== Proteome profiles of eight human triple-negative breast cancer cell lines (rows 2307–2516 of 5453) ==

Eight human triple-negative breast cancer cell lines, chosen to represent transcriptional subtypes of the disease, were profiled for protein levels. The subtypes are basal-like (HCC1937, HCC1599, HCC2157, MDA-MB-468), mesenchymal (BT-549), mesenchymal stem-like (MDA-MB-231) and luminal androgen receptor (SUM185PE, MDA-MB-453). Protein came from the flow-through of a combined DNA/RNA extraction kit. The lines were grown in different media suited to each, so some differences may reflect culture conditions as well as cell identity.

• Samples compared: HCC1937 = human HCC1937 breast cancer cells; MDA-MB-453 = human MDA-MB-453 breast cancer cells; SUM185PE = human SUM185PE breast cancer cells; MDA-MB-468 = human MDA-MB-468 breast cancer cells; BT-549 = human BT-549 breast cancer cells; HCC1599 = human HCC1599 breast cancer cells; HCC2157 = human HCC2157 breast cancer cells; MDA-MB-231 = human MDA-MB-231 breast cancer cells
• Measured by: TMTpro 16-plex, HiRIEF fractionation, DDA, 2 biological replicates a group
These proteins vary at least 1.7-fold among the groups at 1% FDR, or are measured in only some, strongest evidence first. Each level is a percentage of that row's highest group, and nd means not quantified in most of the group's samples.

symbol,protein,HCC1937,MDA-MB-453,SUM185PE,MDA-MB-468,BT-549,HCC1599,HCC2157,MDA-MB-231
SNRNP27,U4/U6.U5 small nuclear ribonucleoprotein 27 kDa protein,100,45,45,36,18,27,33,25
GALNT14,polypeptide N-acetylgalactosaminyltransferase 14,32,100,49,44,33,36,75,31
CSNK1G3,Casein kinase I isoform gamma-3,46,51,100,41,88,48,46,67
ASAP1,"ArfGAP with SH3 domain, ankyrin repeat and PH domain 1",52,36,58,36,67,40,38,100
ZFYVE1,Zinc finger FYVE domain-containing protein 1,46,63,58,38,100,43,46,54
ZNF8,Zinc finger protein 8,87,42,100,60,59,41,50,44
CARD14,Caspase recruitment domain-containing protein 14,58,51,56,48,53,66,100,37
CSRP3,Cysteine and glycine-rich protein 3,100,31,28,28,25,25,26,26
PPP6R2,Serine/threonine-protein phosphatase 6 regulatory subunit 2,48,59,100,60,53,57,40,53
MTHFD2,"methylenetetrahydrofolate dehydrogenase (NADP+ dependent) 2, methenyltetrahydrofolate cyclohydrolase",49,55,57,47,45,60,100,37
ITPR2,"Inositol 1,4,5-trisphosphate-gated calcium channel ITPR2",34,60,32,37,30,100,31,33
PDSS1,All trans-polyprenyl-diphosphate synthase PDSS1,52,53,38,49,47,49,100,46
DIPK2A,Divergent protein kinase domain 2A,43,44,41,45,41,100,48,40
CLCC1,chloride channel CLIC like 1,100,58,54,92,52,40,56,39
ABCC4,ATP-binding cassette sub-family C member 4,51,29,69,53,100,33,26,65
XYLB,Xylulose kinase,44,80,64,39,39,63,100,59
FRMD4A,FERM domain-containing protein 4A,38,47,64,58,74,100,55,57
TOP2B,DNA topoisomerase 2-beta,34,100,75,45,46,60,47,40
AUH,"Methylglutaconyl-CoA hydratase, mitochondrial",55,39,98,68,37,68,100,44
SORBS3,Vinexin,96,38,82,70,100,47,84,64
ARGLU1,Arginine and glutamate-rich protein 1,100,36,46,24,20,23,20,19
SPTBN1,"Spectrin beta chain, non-erythrocytic 1",62,64,40,61,45,95,30,100
CYFIP2,cytoplasmic FMR1 interacting protein 2,24,44,100,26,25,76,27,37
KDF1,Keratinocyte differentiation factor 1,99,100,83,76,31,56,69,37
THEM6,Protein THEM6,57,63,100,42,46,63,80,43
ESD,S-formylglutathione hydrolase,58,100,71,42,85,75,53,69
OTUB2,Ubiquitin thioesterase OTUB2,54,89,44,48,76,36,78,100
MAP1A,Microtubule-associated protein 1A,47,52,100,38,76,36,30,35
UXT,Protein UXT,51,31,41,50,40,100,41,40
SETD7,Histone-lysine N-methyltransferase SETD7,68,100,76,63,45,58,44,88
KIF20A,Kinesin-like protein KIF20A,61,55,36,66,100,53,94,54
PRRG1,Transmembrane gamma-carboxyglutamic acid protein 1,100,31,52,39,59,35,89,34
PLSCR3,phospholipid scramblase 3,54,32,80,57,100,40,56,55
LNX1,E3 ubiquitin-protein ligase LNX,58,94,100,46,38,43,58,47
PIK3R1,Phosphatidylinositol 3-kinase regulatory subunit alpha,39,60,58,41,100,66,48,48
CAPN13,Calpain-13,29,68,76,100,27,30,24,47
SCFD1,sec1 family domain containing 1,100,81,89,47,56,51,46,78
AARSD1,Alanyl-tRNA editing protein Aarsd1,61,46,46,62,43,100,72,84
IRF1,interferon regulatory factor 1,100,32,47,73,78,51,50,68
CDCA7,Cell division cycle-associated protein 7,76,100,39,76,79,84,64,45
URI1,Unconventional prefoldin RPB5 interactor 1,43,37,43,52,37,100,38,39
CBWD5,COBW domain containing 5,87,56,100,58,54,76,60,41
ARMC10,Armadillo repeat-containing protein 10,50,39,100,58,48,59,96,64
RAB9B,Ras-related protein Rab-9B,41,100,74,39,42,88,93,76
RILP,Rab-interacting lysosomal protein,100,34,35,61,43,35,29,66
CD38,ADP-ribosyl cyclase/cyclic ADP-ribose hydrolase 1,39,48,41,39,72,54,100,37
ABCC3,ATP-binding cassette sub-family C member 3,53,29,24,100,33,23,22,67
LPIN1,Phosphatidate phosphatase LPIN1,54,49,64,43,58,76,100,42
BMP1,Bone morphogenetic protein 1,55,33,40,59,100,30,69,56
CCNYL1,Cyclin-Y-like protein 1,94,63,81,100,50,49,43,50
CBR4,3-oxoacyl-[acyl-carrier-protein] reductase,100,73,76,50,32,34,58,45
KHDRBS3,"KH domain-containing, RNA-binding, signal transduction-associated protein 3",66,65,78,33,89,100,99,87
KIF3B,Kinesin-like protein KIF3B,48,45,100,51,62,45,43,55
SLC25A22,solute carrier family 25 member 22,46,100,90,47,57,61,94,83
TMEM63A,Mechanosensitive cation channel TMEM63A,44,58,66,54,34,100,63,45
SERINC1,Serine incorporator 1,54,39,46,52,100,42,42,41
PRPF40B,Pre-mRNA-processing factor 40 homolog B,50,59,100,43,40,51,39,42
CUL4B,Cullin-4B,43,56,43,53,100,36,40,90
ZNF217,Zinc finger protein 217,57,40,47,57,54,100,56,41
AGMAT,"Guanidino acid hydrolase, mitochondrial",99,81,34,49,41,34,100,59
HOXC13,Homeobox protein Hox-C13,91,89,100,78,56,75,73,41
RNASEH1,Ribonuclease H1,74,41,52,100,62,43,51,46
RNASEL,2-5A-dependent ribonuclease,57,78,100,82,30,44,37,46
SDSL,Serine dehydratase-like,66,82,67,63,56,39,73,100
NLN,"Neurolysin, mitochondrial",37,40,47,50,55,45,100,43
SETMAR,Histone-lysine N-methyltransferase SETMAR,42,57,59,55,100,72,73,45
RAB39B,Ras-related protein Rab-39B,45,41,100,42,86,57,48,50
CAMKK1,Calcium/calmodulin-dependent protein kinase kinase 1,51,38,100,52,54,92,80,51
WASF3,Actin-binding protein WASF3,49,45,100,41,62,76,68,54
RPUSD4,"Pseudouridylate synthase RPUSD4, mitochondrial",45,56,44,68,55,52,100,63
NCALD,Neurocalcin-delta,36,32,47,43,83,64,100,34
HDAC5,Histone deacetylase 5,45,48,53,50,41,100,53,40
MTMR9,Myotubularin-related protein 9,38,40,39,41,100,37,38,50
RALGPS2,Ras-specific guanine nucleotide-releasing factor RalGPS2,57,62,44,59,100,50,39,49
RARG,Retinoic acid receptor gamma,100,36,50,59,38,59,47,40
BGN,Biglycan,69,71,100,77,32,40,34,31
PXN,paxillin,70,42,71,47,59,34,37,100
DERL1,derlin 1,39,44,24,31,57,55,100,39
ZNF316,Zinc finger protein 316,71,58,100,49,43,57,39,40
PLEK2,Pleckstrin-2,100,39,58,84,46,34,46,95
PAK4,Serine/threonine-protein kinase PAK 4,61,65,75,57,49,100,40,50
SLC16A2,Monocarboxylate transporter 8,33,56,41,64,100,43,55,45
LETM1,Mitochondrial proton/calcium exchanger protein,41,30,100,35,40,38,34,36
CDC20,Cell division cycle protein 20 homolog,55,55,33,92,100,86,71,82
DCAF16,DDB1- and CUL4-associated factor 16,49,31,55,36,59,49,49,100
NUDT3,Diphosphoinositol polyphosphate phosphohydrolase 1,41,46,64,46,48,42,100,41
JUNB,Transcription factor JunB,100,44,39,75,61,41,28,49
ACVR1,activin A receptor type 1,39,49,34,46,100,35,35,57
SLC7A1,High affinity cationic amino acid transporter 1,30,37,39,37,100,41,46,70
PPP1R9B,Neurabin-2,52,100,44,48,41,50,41,51
CLCN5,chloride voltage-gated channel 5,34,41,51,62,100,33,49,47
GALNT7,N-acetylgalactosaminyltransferase 7,46,64,100,39,35,26,37,47
NF2,Merlin,60,65,50,65,100,50,54,36
JRK,Jerky protein homolog,84,49,48,41,61,100,63,47
BEND3,BEN domain-containing protein 3,51,62,56,68,42,100,72,50
ENDOD1,Endonuclease domain-containing 1 protein,40,30,28,47,29,51,55,100
UBAP2,Ubiquitin-associated protein 2,54,64,44,48,76,72,100,57
ARHGEF19,Rho guanine nucleotide exchange factor 19,62,67,92,54,38,66,100,40
GATD1,Glutamine amidotransferase-like class 1 domain-containing protein 1,48,75,52,56,37,64,100,58
RIPOR1,Rho family-interacting cell polarization regulator 1,68,40,41,52,59,36,43,100
MTG2,Mitochondrial ribosome-associated GTPase 2,66,68,60,41,53,59,100,62
SPRED1,"Sprouty-related, EVH1 domain-containing protein 1",46,39,59,43,46,33,27,100
PCLAF,PCNA clamp associated factor,44,100,23,35,48,40,28,31
LIAT1,Protein LIAT1,47,64,64,90,100,44,43,51
GSE1,Genetic suppressor element 1,70,100,92,79,49,59,52,43
TACC1,Transforming acidic coiled-coil-containing protein 1,81,88,65,69,100,44,31,89
RAP2A,Ras-related protein Rap-2a,71,35,77,59,100,56,43,42
IRS2,Insulin receptor substrate 2,54,38,56,68,49,100,42,95
MPV17,mitochondrial inner membrane protein MPV17,63,60,100,54,42,42,100,42
KIAA0319L,Dyslexia-associated protein KIAA0319-like protein,46,94,100,54,66,41,63,64
GPT,Alanine aminotransferase 1,44,36,45,46,45,100,47,43
VAV2,Guanine nucleotide exchange factor VAV2,37,55,100,34,41,47,77,48
NHERF2,Na(+)/H(+) exchange regulatory cofactor NHE-RF2,53,80,100,58,40,66,55,59
UBE2H,Ubiquitin-conjugating enzyme E2 H,100,33,52,52,95,45,46,53
JADE2,E3 ubiquitin-protein ligase Jade-2,100,39,78,68,85,45,47,80
TUBB6,Tubulin beta-6 chain,100,41,46,66,95,77,98,86
FN3KRP,Ketosamine-3-kinase,59,100,50,66,42,55,58,59
HEATR3,HEAT repeat-containing protein 3,84,77,74,100,46,53,67,41
PGCKA1,PDCD10 and GCKIII kinases-associated protein 1,57,71,100,48,48,54,43,42
COG2,Conserved oligomeric Golgi complex subunit 2,58,100,80,56,44,54,43,53
ATF3,Cyclic AMP-dependent transcription factor ATF-3,65,31,62,55,65,100,100,47
RAPGEF1,Rap guanine nucleotide exchange factor 1,37,56,100,45,49,51,49,66
OSBPL3,Oxysterol-binding protein-related protein 3,61,35,60,49,49,35,35,100
BCLAF3,BCLAF1 and THRAP3 family member 3,45,53,45,100,50,43,44,72
RIPK1,Receptor-interacting serine/threonine-protein kinase 1,44,77,48,69,97,46,49,100
SH3D19,SH3 domain containing 19,100,44,66,88,85,49,50,75
ROCK2,Rho-associated protein kinase 2,74,35,82,88,51,61,34,100
NCEH1,Neutral cholesterol ester hydrolase 1,72,36,49,47,69,27,27,100
BCAP31,B-cell receptor-associated protein 31,37,64,100,70,60,38,45,53
COG3,Conserved oligomeric Golgi complex subunit 3,55,100,83,54,43,49,42,50
GNL1,Guanine nucleotide-binding protein-like 1,76,57,58,100,77,57,40,56
BROX,BRO1 domain-containing protein BROX,71,100,42,74,49,85,74,56
MAST4,Microtubule-associated serine/threonine-protein kinase 4,100,51,94,47,97,56,43,66
NMT2,Glycylpeptide N-tetradecanoyltransferase 2,39,43,40,40,83,43,51,100
TMEM168,Transmembrane protein 168,29,59,100,40,46,48,93,55
ENSP00000440219.1,novel transcript,100,27,32,64,40,30,53,38
FDPS,Farnesyl pyrophosphate synthase,45,68,47,74,70,77,100,52
RAB11FIP4,Rab11 family-interacting protein 4,89,43,100,59,33,59,43,34
CNTRL,Centriolin,100,41,68,37,41,47,33,44
REEP5,Receptor expression-enhancing protein 5,51,100,98,68,43,47,67,59
BRCA1,Breast cancer type 1 susceptibility protein,43,57,41,66,64,100,48,71
FAM171A2,Protein FAM171A2,52,43,72,36,100,62,53,40
PEPD,Xaa-Pro dipeptidase,50,37,63,45,50,100,39,50
MCCC2,methylcrotonyl-CoA carboxylase subunit 2,47,88,90,40,44,50,100,46
CPLX1,complexin 1,100,41,40,48,28,28,44,22
NOLC1,Nucleolar and coiled-body phosphoprotein 1,39,48,41,43,50,77,100,29
PFKM,"ATP-dependent 6-phosphofructokinase, muscle type",38,56,100,28,54,68,64,44
PKP4,Plakophilin-4,43,100,54,63,43,48,57,49
C6orf47,Uncharacterized protein C6orf47,73,53,51,100,53,40,28,54
C1orf198,Uncharacterized protein C1orf198,72,52,59,59,34,100,73,35
CAPG,Macrophage-capping protein,100,42,36,57,61,34,50,86
SMPDL3B,Acid sphingomyelinase-like phosphodiesterase 3b,53,80,52,70,36,74,100,43
DPCD,Protein DPCD,52,63,61,53,100,42,56,49
SEPTIN6,Septin-6,31,68,35,100,35,35,48,38
TMED4,Transmembrane emp24 domain-containing protein 4,50,62,100,47,56,43,82,64
SPAG1,Sperm-associated antigen 1,100,50,55,61,50,39,43,53
ERF,ETS domain-containing transcription factor ERF,48,71,53,46,100,53,35,41
PRR5-ARHGAP8,PRR5-ARHGAP8 readthrough,56,95,100,96,38,78,62,50
HOMER3,Homer protein homolog 3,51,34,42,100,59,59,43,42
C6orf132,Uncharacterized protein C6orf132,100,55,50,91,33,68,45,49
ALDH16A1,Aldehyde dehydrogenase family 16 member A1,66,100,67,87,53,45,56,79
PLEC,Plectin,100,22,46,30,25,27,40,56
TAF1A,"TATA-box binding protein associated factor, RNA polymerase I subunit A",55,61,43,92,43,100,75,59
ZNF614,zinc finger protein 614,100,42,53,47,45,36,39,41
PIR,Pirin,100,40,61,58,42,32,45,34
HSPA13,Heat shock 70 kDa protein 13,41,71,79,87,100,58,57,87
PMPCB,Mitochondrial-processing peptidase subunit beta,44,55,94,76,90,75,100,77
TTK,Dual specificity protein kinase TTK,65,58,36,100,99,79,78,69
ZNF850,zinc finger protein 850,39,69,40,62,49,100,43,52
TMED3,Transmembrane emp24 domain-containing protein 3,42,58,100,31,31,43,67,40
DNTTIP1,Deoxynucleotidyltransferase terminal-interacting protein 1,61,51,100,39,56,47,45,58
PPIL3,Peptidyl-prolyl cis-trans isomerase-like 3,100,51,59,44,40,67,33,59
KITLG,Kit ligand,100,38,28,48,34,32,28,37
FBXO5,F-box only protein 5,55,86,35,73,100,85,51,77
UPF3B,Regulator of nonsense transcripts 3B,44,33,28,100,37,33,22,32
TMPO,"Lamina-associated polypeptide 2, isoform alpha",67,100,64,44,58,61,54,89
FREM2,FRAS1-related extracellular matrix protein 2,44,55,65,43,42,52,100,46
ABHD17B,Alpha/beta hydrolase domain-containing protein 17B,44,41,54,58,100,55,53,63
TPBG,Trophoblast glycoprotein,77,40,44,100,73,44,36,58
SEPSECS,O-phosphoseryl-tRNA(Sec) selenium transferase,50,63,83,42,40,100,40,52
CBR1,Carbonyl reductase [NADPH] 1,90,41,72,97,100,99,63,86
GOLM1,Golgi membrane protein 1,100,27,74,67,80,65,52,58
RAB3D,Ras-related protein Rab-3D,53,100,94,91,37,60,84,35
RNLS,Renalase,85,53,100,62,39,40,58,67
RBBP6,E3 ubiquitin-protein ligase RBBP6,55,63,59,41,56,64,100,38
ASRGL1,Isoaspartyl peptidase/L-asparaginase,43,42,69,100,35,83,69,40
CDON,"cell adhesion associated, oncogene regulated",39,39,38,41,49,57,100,40
EPB41L5,Band 4.1-like protein 5,50,100,71,74,34,91,54,46
FERMT1,Fermitin family homolog 1,56,27,25,40,44,31,100,39
RBM34,RNA-binding protein 34,59,65,44,75,61,72,100,56
BPGM,Bisphosphoglycerate mutase,54,40,75,100,92,54,54,48
CSRP2,Cysteine and glycine-rich protein 2,55,37,33,33,100,50,32,54
MLEC,Malectin,50,65,100,52,50,40,71,70
NCSTN,Nicastrin,43,63,47,48,75,50,100,50
TMEM9,Proton-transporting V-type ATPase complex assembly regulator TMEM9,53,43,40,41,100,49,47,28
RGS10,Regulator of G-protein signaling 10,46,35,54,58,38,87,100,65
MTPAP,"Poly(A) RNA polymerase, mitochondrial",39,37,48,32,46,49,100,37
RNPEP,Aminopeptidase B,42,100,60,45,37,47,52,42
PDIA4,Protein disulfide-isomerase A4,63,84,67,70,87,44,94,100
PLEK,Pleckstrin,34,42,35,37,46,46,100,40
SEC24C,Protein transport protein Sec24C,34,48,66,43,46,40,100,49
PNN,Pinin,42,39,42,33,39,60,100,29
TPCN2,two pore segment channel 2,56,53,38,52,37,100,35,50
COL13A1,collagen type XIII alpha 1 chain,50,38,36,63,95,44,67,100
CCNY,Cyclin-Y,77,51,100,41,61,65,81,58
RHOD,Rho-related GTP-binding protein RhoD,94,76,66,62,44,47,100,61
LAMP2,Lysosome-associated membrane glycoprotein 2,43,52,42,54,100,72,44,62
TDP2,Tyrosyl-DNA phosphodiesterase 2,49,51,42,100,58,63,48,63
LDLR,Low-density lipoprotein receptor,65,52,44,52,100,64,79,79
MICAL1,[F-actin]-monooxygenase MICAL1,44,35,81,61,100,65,43,65